# Protein distribution across a sucrose density gradient of Escherichia coli K-12 membranes [1-171 of 1371]

Escherichia coli K-12 MG1655 was grown in LB to mid-exponential phase, lysed, and total membrane vesicles were collected by ultracentrifugation. The vesicles were separated on a sucrose density gradient, and fractions were collected from the top, so lower-numbered fractions are lighter. Inner membrane vesicles are less dense than outer membrane vesicles and settle higher in the gradient. The unfractionated total membrane sample was measured alongside the fractions as a reference.

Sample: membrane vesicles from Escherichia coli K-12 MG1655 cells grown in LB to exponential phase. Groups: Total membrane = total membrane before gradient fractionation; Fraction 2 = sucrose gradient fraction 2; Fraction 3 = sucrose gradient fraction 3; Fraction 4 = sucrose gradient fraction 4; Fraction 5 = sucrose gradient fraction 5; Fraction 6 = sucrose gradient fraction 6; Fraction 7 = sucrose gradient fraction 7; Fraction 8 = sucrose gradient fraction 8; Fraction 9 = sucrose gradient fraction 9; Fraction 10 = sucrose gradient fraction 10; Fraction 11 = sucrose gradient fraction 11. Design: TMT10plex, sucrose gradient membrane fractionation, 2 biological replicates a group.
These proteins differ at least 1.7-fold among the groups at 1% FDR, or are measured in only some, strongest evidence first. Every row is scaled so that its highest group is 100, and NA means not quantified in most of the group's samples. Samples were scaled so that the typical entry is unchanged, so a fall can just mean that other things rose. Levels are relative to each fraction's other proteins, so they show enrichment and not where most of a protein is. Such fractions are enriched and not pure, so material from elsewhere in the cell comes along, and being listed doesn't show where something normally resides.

symbol	description	Total membrane	Fraction 2	Fraction 3	Fraction 4	Fraction 5	Fraction 6	Fraction 7	Fraction 8	Fraction 9	Fraction 10	Fraction 11
seqA	Negative modulator of initiation of replication	13	4	3	3	4	5	6	8	16	32	100
lpp	Major outer membrane lipoprotein Lpp	7	4	4	5	6	14	24	77	97	100	57
tolC	Outer membrane protein TolC	57	6	7	21	36	48	66	96	100	86	59
borD	Prophage lipoprotein Bor homolog	45	7	5	23	32	45	62	100	94	93	68
nanC	N-acetylneuraminic acid outer membrane channel protein NanC	46	9	7	23	32	46	65	89	100	97	69
glnA	Glutamine synthetase	10	100	29	5	5	4	5	6	6	7	9
btuB	Vitamin B12 transporter BtuB	44	9	10	22	30	44	61	91	100	97	66
groEL	Chaperonin GroEL	11	100	26	5	5	4	5	6	6	7	9
fhuA	Ferrichrome outer membrane transporter/phage receptor	47	8	9	22	31	43	63	97	100	94	71
mipA	MltA-interacting protein	50	6	10	26	36	50	68	92	100	89	60
ompF	Outer membrane porin F	54	8	10	25	35	50	64	96	100	94	66
ompT	Protease 7	43	9	11	23	30	45	59	88	100	100	66
fiu	Catecholate siderophore receptor Fiu	46	8	10	25	32	46	64	93	100	95	68
ompW	Outer membrane protein W	60	8	6	28	39	58	81	100	92	81	57
flu	Antigen 43	52	9	11	23	30	42	57	88	100	100	72
lptE	LPS-assembly lipoprotein LptE	45	8	9	24	33	48	67	93	100	100	68
yfhG	Uncharacterized protein YfhG	59	10	5	18	31	53	71	100	98	86	61
ybcH	Uncharacterized protein YbcH	41	5	5	14	21	32	56	90	100	85	65
cirA	Colicin I receptor	48	10	10	24	33	46	60	89	100	96	68
fecA	Fe(3+) dicitrate transport protein FecA	44	10	11	24	31	43	60	88	100	95	66
lptD	LPS-assembly protein LptD	46	9	11	25	34	47	63	91	100	96	68
malM	Maltose operon periplasmic protein	56	9	4	15	22	32	72	100	80	63	49
sucA	2-oxoglutarate dehydrogenase E1 component	16	72	100	19	6	5	6	6	6	11	13
ynfB	UPF0482 protein YnfB	53	5	6	18	33	46	60	94	100	93	75
fadL	Long-chain fatty acid transport protein	48	9	12	26	35	49	65	95	100	96	67
phoE	Outer membrane porin PhoE	46	8	8	21	31	47	62	93	100	89	66
mltC	Membrane-bound lytic murein transglycosylase C	45	9	9	22	30	43	60	85	100	89	61
pqqU	Pyrroloquinoline quinone transporter	45	11	11	24	31	45	61	89	100	98	67
bamB	Outer membrane protein assembly factor BamB	54	11	11	28	38	52	72	96	100	91	63
yidQ	Uncharacterized protein YidQ	51	4	9	16	28	43	66	100	88	81	55
mltB	Membrane-bound lytic murein transglycosylase B	59	9	8	27	38	56	77	90	100	98	76
nfrA	Bacteriophage adsorption protein A	43	12	9	21	27	40	60	90	100	91	66
ompA	Outer membrane protein A	46	9	10	23	29	44	57	96	100	98	71
yaiW	Uncharacterized protein YaiW	44	11	11	23	31	43	59	87	100	95	68
pspA	Phage shock protein A	18	100	53	23	10	5	6	4	5	10	15
dolP	Outer membrane lipoprotein DolP	45	10	11	24	33	45	60	90	100	95	66
trxA	Thioredoxin 1	25	3	1	4	4	6	11	21	39	92	100
sucB	Dihydrolipoyllysine-residue succinyltransferase component of 2-oxoglutarate dehydrogenase complex	14	62	100	18	5	3	5	4	3	6	10
bamC	Outer membrane protein assembly factor BamC	47	11	13	27	35	48	66	98	100	88	65
ynbE	Outer membrane lipoprotein YnbE	70	12	9	24	40	53	80	100	88	69	52
bcsC	Cellulose synthase operon protein C	42	13	13	22	28	40	58	86	100	91	67
ompC	Outer membrane porin C	52	8	9	27	36	52	63	93	100	91	66
lamB	Maltoporin	45	10	14	30	38	46	61	94	97	100	69
bamA	Outer membrane protein assembly factor BamA	49	12	10	24	33	45	64	90	100	94	65
yddB	Uncharacterized protein YddB	45	10	13	24	33	46	63	87	100	98	65
tamA	Translocation and assembly module subunit TamA	49	11	10	26	36	49	64	91	100	95	66
yegR	Uncharacterized protein YegR	48	9	10	24	36	49	65	94	100	95	70
ydcL	Uncharacterized lipoprotein YdcL	48	12	14	25	36	48	64	93	100	94	67
amiD	N-acetylmuramoyl-L-alanine amidase AmiD	42	9	8	22	31	45	57	87	100	97	69
rcsF	Outer membrane lipoprotein RcsF	50	12	14	32	39	50	63	95	98	100	71
ompX	Outer membrane protein X	55	6	9	23	33	47	68	100	90	81	56
slyB	Outer membrane lipoprotein SlyB	49	10	12	31	39	50	65	100	80	77	59
mlaA	Intermembrane phospholipid transport system lipoprotein MlaA	59	13	9	25	35	48	62	81	100	92	61
dps	DNA protection during starvation protein	15	6	4	4	4	5	7	12	22	37	100
aceF	Dihydrolipoyllysine-residue acetyltransferase component of pyruvate dehydrogenase complex	20	8	38	100	20	6	7	5	6	10	13
aceE	Pyruvate dehydrogenase E1 component	21	11	32	100	22	3	6	4	5	10	13
yajG	Uncharacterized lipoprotein YajG	43	11	15	26	33	44	57	85	100	97	69
ycaL	Metalloprotease YcaL	38	9	11	21	29	42	55	82	100	95	62
emtA	Endo-type membrane-bound lytic murein transglycosylase A	46	10	12	24	34	46	60	85	100	91	64
ygdI	Uncharacterized lipoprotein YgdI	61	12	11	25	39	53	69	96	100	87	65
gfcE	Putative polysaccharide export protein GfcE	48	12	13	25	34	44	62	88	100	94	65
pldA	Phospholipase A1	58	8	7	26	36	51	72	98	100	90	60
yafT	Uncharacterized lipoprotein YafT	44	14	14	27	34	46	60	85	100	93	65
nlpE	Lipoprotein NlpE	61	19	13	32	42	53	69	96	100	90	65
guaB	Inosine-5'-monophosphate dehydrogenase	16	100	31	10	9	8	9	11	11	13	17
tsx	Nucleoside-specific channel-forming protein Tsx	54	11	20	27	36	55	73	99	100	94	64
yajI	Uncharacterized lipoprotein YajI	47	14	14	28	35	48	62	86	100	93	70
mltA	Membrane-bound lytic murein transglycosylase A	48	15	14	29	37	51	68	86	100	96	73
slp	Outer membrane protein Slp	51	10	17	28	40	56	69	94	100	93	67
lpdA	Dihydrolipoyl dehydrogenase	22	15	48	100	23	5	8	6	6	10	14
digH	Glycosyl hydrolase DigH	47	13	12	26	34	46	62	88	100	98	68
ybhC	Putative acyl-CoA thioester hydrolase YbhC	44	18	14	29	35	45	58	86	100	92	74
yeaY	Uncharacterized lipoprotein YeaY	53	9	14	25	34	47	67	96	100	95	65
ybaY	Uncharacterized lipoprotein YbaY	59	12	11	33	40	55	72	100	98	96	63
atpG	ATP synthase gamma chain	34	100	81	66	44	27	20	13	11	18	22
pnp	Polyribonucleotide nucleotidyltransferase	20	100	34	10	9	10	16	22	21	22	25
ydiY	Uncharacterized protein YdiY	59	12	14	29	37	48	71	95	100	81	61
ybjP	Uncharacterized lipoprotein YbjP	68	13	27	30	40	59	75	100	100	94	66
yedD	Uncharacterized lipoprotein YedD	62	10	10	29	39	49	64	100	82	69	64
yiaD	Probable lipoprotein YiaD	46	14	18	28	38	49	64	94	100	94	71
pal	Peptidoglycan-associated lipoprotein	67	11	10	25	36	53	70	97	100	82	59
fbaB	Fructose-bisphosphate aldolase class 1	21	100	31	14	13	14	17	19	20	24	27
atpA	ATP synthase subunit alpha	35	100	83	69	42	30	21	13	13	21	24
deoR	Deoxyribose operon repressor	13	18	8	7	9	8	9	14	14	23	100
loiP	Metalloprotease LoiP	60	16	14	35	42	51	68	100	94	84	61
fhuE	Hydroxamate siderophore receptor FhuE	50	10	17	32	38	52	64	91	100	95	74
lolB	Outer-membrane lipoprotein LolB	47	18	15	31	38	48	60	87	100	95	69
ycfL	Uncharacterized protein YcfL	45	15	14	32	36	45	57	76	88	100	65
osmE	Osmotically-inducible putative lipoprotein OsmE	56	13	18	27	37	51	62	90	100	100	68
yghG	Lipoprotein YghG	43	14	14	22	30	41	52	100	87	77	75
yfeY	Uncharacterized protein YfeY	51	11	11	31	39	50	63	100	84	75	72
nlpI	Lipoprotein NlpI	60	16	16	34	47	57	75	100	95	85	70
mliC	Membrane-bound lysozyme inhibitor of C-type lysozyme	46	10	10	26	33	46	61	100	97	87	71
lpxA	Acyl-[acyl-carrier-protein]--UDP-N-acetylglucosamine O-acyltransferase	19	100	34	12	11	11	13	15	16	21	22
pqiC	Intermembrane transport lipoprotein PqiC	58	14	28	42	55	65	75	94	100	91	65
lpoB	Penicillin-binding protein activator LpoB	50	18	23	37	42	52	61	84	100	95	68
nlpD	Murein hydrolase activator NlpD	56	19	14	31	43	61	84	100	93	84	65
ppk	Polyphosphate kinase	22	100	51	21	18	16	17	19	20	21	26
moaB	Molybdenum cofactor biosynthesis protein B	24	100	43	25	20	18	18	21	23	26	31
ychO	Uncharacterized protein YchO	49	23	19	35	39	47	61	86	100	92	71
hslJ	Heat shock protein HslJ	67	12	11	28	41	53	76	100	100	81	63
rpsG	Small ribosomal subunit protein uS7	30	100	35	19	21	23	27	35	37	37	43
bamD	Outer membrane protein assembly factor BamD	54	9	9	18	32	49	68	94	100	90	65
lacZ	Beta-galactosidase	19	100	38	13	12	12	12	14	18	23	26
atpD	ATP synthase subunit beta	49	100	89	77	56	35	25	16	15	22	26
parC	DNA topoisomerase 4 subunit A	24	100	38	19	17	19	23	30	30	27	31
ygeR	Uncharacterized lipoprotein YgeR	51	20	18	33	41	57	73	93	100	96	70
lpoA	Penicillin-binding protein activator LpoA	58	20	17	36	44	52	69	97	100	84	60
rsmC	Ribosomal RNA small subunit methyltransferase C	28	100	41	18	18	17	20	26	27	29	32
pliG	Inhibitor of g-type lysozyme	45	23	18	27	36	44	55	77	98	100	86
lptM	LPS-assembly lipoprotein LptM	70	9	8	13	26	45	73	98	100	81	49
pgaA	Poly-beta-1,6-N-acetyl-D-glucosamine export protein	46	11	28	36	42	44	54	78	94	100	85
yfiB	Putative lipoprotein YfiB	58	17	18	29	41	53	74	92	100	98	67
panB	3-methyl-2-oxobutanoate hydroxymethyltransferase	50	31	12	14	18	28	65	100	85	81	54
flgH	Flagellar L-ring protein	57	14	17	34	43	54	69	95	100	96	66
rpoC	DNA-directed RNA polymerase subunit beta'	24	100	35	16	16	18	23	29	29	27	28
rlmI	Ribosomal RNA large subunit methyltransferase I	22	100	33	14	14	15	16	22	24	26	29
bsmA	Lipoprotein BsmA	52	15	12	33	40	46	64	87	100	84	65
dapA	4-hydroxy-tetrahydrodipicolinate synthase	56	22	13	24	36	50	71	100	81	64	59
rplQ	Large ribosomal subunit protein bL17	31	100	36	19	20	21	24	34	36	38	44
ampE	Protein AmpE	46	39	74	100	71	42	31	18	16	26	27
malP	Maltodextrin phosphorylase	29	100	55	32	24	21	22	23	24	29	44
nlpC	Probable endopeptidase NlpC	54	19	15	35	47	62	75	100	97	94	78
cspC	Cold shock-like protein CspC	58	22	15	16	19	23	41	64	71	66	100
tgt	Queuine tRNA-ribosyltransferase	24	100	41	19	16	17	19	26	31	34	36
atpC	ATP synthase epsilon chain	54	85	86	100	45	40	30	14	11	18	22
adhE	Bifunctional aldehyde-alcohol dehydrogenase AdhE	23	100	64	20	15	14	18	20	21	21	24
sufC	Probable ATP-dependent transporter SufC	13	100	71	34	13	15	12	8	12	15	16
yebC	Probable transcriptional regulatory protein YebC	32	28	15	22	25	29	35	47	55	62	100
glgB	1,4-alpha-glucan branching enzyme GlgB	29	25	14	14	14	19	24	33	47	61	100
rlpA	Endolytic peptidoglycan transglycosylase RlpA	55	23	16	35	40	48	63	96	100	87	65
gfcD	Uncharacterized lipoprotein GfcD	46	19	28	38	42	50	60	85	100	90	68
ygaM	Uncharacterized protein YgaM	41	46	67	100	61	28	23	15	13	23	34
rpsE	Small ribosomal subunit protein uS5	35	100	41	25	26	27	32	42	44	46	50
rpsM	Small ribosomal subunit protein uS13	29	100	38	21	20	20	24	28	30	32	39
dld	Quinone-dependent D-lactate dehydrogenase	41	89	100	77	48	32	29	21	20	27	34
rlmJ	Ribosomal RNA large subunit methyltransferase J	32	100	37	20	21	25	30	43	50	55	52
rpoB	DNA-directed RNA polymerase subunit beta	28	100	36	18	18	20	26	34	36	32	33
yqjE	Inner membrane protein YqjE	39	40	61	100	70	43	32	19	18	29	33
pntA	NAD(P) transhydrogenase subunit alpha	46	39	81	100	71	49	35	20	21	30	30
csgG	Curli production assembly/transport component CsgG	56	20	22	41	43	58	79	100	92	84	70
rpmB	Large ribosomal subunit protein bL28	73	40	19	54	76	91	85	92	87	100	89
arsB	Arsenical pump membrane protein	31	81	100	87	57	37	31	23	15	32	31
malQ	4-alpha-glucanotransferase	32	100	41	23	23	24	27	34	39	37	48
rpoA	DNA-directed RNA polymerase subunit alpha	24	100	31	12	12	13	18	27	23	22	31
rbsC	Ribose import permease protein RbsC	30	76	100	84	58	40	32	25	22	29	29
rpsD	Small ribosomal subunit protein uS4	32	100	37	24	25	26	31	38	41	41	47
purL	Phosphoribosylformylglycinamidine synthase	30	100	86	68	46	30	23	15	15	21	27
pntB	NAD(P) transhydrogenase subunit beta	43	39	81	100	67	48	33	19	19	29	28
mepS	Murein DD-endopeptidase MepS/Murein LD-carboxypeptidase	61	30	22	39	42	54	81	96	100	90	74
yafS	Uncharacterized protein YafS	52	43	77	100	78	51	38	24	16	25	29
rluB	Ribosomal large subunit pseudouridine synthase B	28	100	37	19	19	21	25	34	40	39	48
yjeI	Uncharacterized protein YjeI	44	15	10	20	29	38	50	100	70	69	72
frdB	Fumarate reductase iron-sulfur subunit	53	56	83	100	81	56	40	25	24	34	36
yfdH	Prophage bactoprenol glucosyl transferase homolog	49	55	86	100	81	56	42	24	23	31	33
waaJ	Lipopolysaccharide 1,2-glucosyltransferase	50	63	89	100	80	57	43	25	23	30	35
yfiF	Uncharacterized tRNA/rRNA methyltransferase YfiF	22	100	38	18	15	15	18	25	29	31	34
rplB	Large ribosomal subunit protein uL2	27	100	34	21	19	20	23	31	35	38	51
fdoH	Formate dehydrogenase-O iron-sulfur subunit	65	51	81	100	89	69	52	36	28	38	37
frdA	Fumarate reductase flavoprotein subunit	50	54	81	100	71	51	37	23	21	32	34
skp	Chaperone protein Skp	65	43	26	46	59	71	80	95	100	97	90
pyrD	Dihydroorotate dehydrogenase (quinone)	54	48	76	100	78	53	40	26	22	31	37
nuoG	NADH-quinone oxidoreductase subunit G	45	100	85	73	54	41	34	23	22	30	36
hupB	DNA-binding protein HU-beta	34	100	27	13	14	14	19	22	23	23	36
rpsR	Small ribosomal subunit protein bS18	33	100	30	19	24	26	28	36	39	40	44
nuoM	NADH-quinone oxidoreductase subunit M	51	68	96	100	74	53	45	30	25	34	35
ackA	Acetate kinase	61	38	28	35	38	48	71	100	96	73	65
ydiJ	D-2-hydroxyglutarate dehydrogenase	48	52	83	100	75	52	39	27	27	35	40
accD	Acetyl-coenzyme A carboxylase carboxyl transferase subunit beta	31	100	47	33	27	26	27	29	27	29	31
plsB	Glycerol-3-phosphate acyltransferase	48	49	81	100	77	52	36	21	21	30	32
yibL	Uncharacterized protein YibL	24	100	28	14	14	16	20	28	33	34	37

Outer membrane proteins, including porins (OmpF, PhoE), TonB-dependent receptors (BtuB, FhuA, CirA, Fiu, FecA), the LPS transport components LptD and LptE, BamB and the Braun lipoprotein Lpp, peak together in the dense fractions 8 to 10. Inner membrane proteins such as the sorbitol PTS permease SrlA and the protease DegS peak near fraction 4. Some cytoplasmic proteins, such as glutamine synthetase, GroEL and 2-oxoglutarate dehydrogenase, peak in the lightest fractions, which probably reflects soluble material carried over with the vesicles.